## Water-soluble metabolites (positive-mode HILIC) in wild-type and glioblastoma-mutant human iPSC-derived brain organoids at 1 and 4 months

Human induced pluripotent stem cells were edited with CRISPR/Cas9 to carry combinations of mutations common in glioblastoma and then grown into brain organoids; unedited organoids served as the wild-type reference. The mutant lines lack PTEN and TP53 (PT), additionally CDKN2A and CDKN2B, which encode the CDK inhibitors p16 and p15 (PTCC), or additionally NF1, which encodes the RAS GTPase-activating protein neurofibromin (PTN). Whole organoids were collected at 1 and 4 months of culture and their polar metabolites were measured by HILIC LC-MS in positive ion mode.

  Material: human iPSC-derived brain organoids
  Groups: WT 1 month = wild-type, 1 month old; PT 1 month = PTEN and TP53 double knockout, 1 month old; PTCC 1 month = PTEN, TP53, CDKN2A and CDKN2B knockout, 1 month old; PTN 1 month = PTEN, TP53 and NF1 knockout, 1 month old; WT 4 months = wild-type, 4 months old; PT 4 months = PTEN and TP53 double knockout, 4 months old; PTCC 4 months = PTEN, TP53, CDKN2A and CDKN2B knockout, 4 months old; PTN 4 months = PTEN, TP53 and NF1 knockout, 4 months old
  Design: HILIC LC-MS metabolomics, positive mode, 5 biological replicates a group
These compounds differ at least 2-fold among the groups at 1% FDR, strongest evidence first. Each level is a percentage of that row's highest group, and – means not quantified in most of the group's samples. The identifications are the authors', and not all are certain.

| compound | WT 1 month | PT 1 month | PTCC 1 month | PTN 1 month | WT 4 months | PT 4 months | PTCC 4 months | PTN 4 months |
| --- | --- | --- | --- | --- | --- | --- | --- | --- |
| Taurine | 5 | 4 | 3 | 2 | 100 | 36 | 64 | 61 |
| Kynurenine | 2 | 3 | 2 | 2 | 7 | 4 | 7 | 100 |
| CDP-choline | 5 | 31 | 33 | 12 | 8 | 26 | 100 | 35 |
| AMP | 9 | 44 | 26 | 17 | 55 | 22 | 52 | 100 |
| Cytidine | 7 | 16 | 22 | 22 | 39 | 28 | 100 | 32 |
| CAR 3:0 | 27 | 28 | 14 | 24 | 76 | 61 | 100 | 94 |
| CMP | 16 | 43 | 37 | 24 | 31 | 66 | 100 | 75 |
| 4-Hydroxyproline | 30 | 25 | 25 | 26 | 25 | 8 | 13 | 100 |
| Adenosine | 11 | 28 | 39 | 17 | 100 | 14 | 81 | 49 |
| Betaine | 25 | 35 | 34 | 21 | 100 | 35 | 44 | 69 |
| Citrulline | 17 | 49 | 35 | 29 | 45 | 62 | 82 | 100 |
| Guanine | 7 | 12 | 13 | 20 | 29 | 39 | 100 | 63 |
| Creatine | 19 | 34 | 26 | 24 | 79 | 66 | 90 | 100 |
| Adenine | 20 | 37 | 24 | 15 | 54 | 55 | 100 | 63 |
| CAR 2:0 | 26 | 54 | 35 | 38 | 100 | 67 | 87 | 99 |
| Isoleucine | 46 | 65 | 78 | 38 | 33 | 43 | 100 | 76 |
| NAD+ | 41 | 90 | 43 | 46 | 92 | 52 | 63 | 100 |
| Threonine | 54 | 59 | 100 | 39 | 48 | 44 | 83 | 64 |
| NADH | 42 | 85 | 42 | 48 | 100 | 51 | 59 | 95 |

Kynurenine is sharply higher in 4-month PTN organoids than in any other group, and 4-hydroxyproline also peaks there, fitting a collagen-rich, mesenchymal-like state. CDP-choline, a precursor of phosphatidylcholine, is higher in all mutant organoids than in wild type at both ages, and highest in 4-month PTCC. Each mutant genotype derives from edited clones, and PTN cultures alone received GSK3 and MEK inhibitors during their first days, so not every difference need stem from the mutations themselves.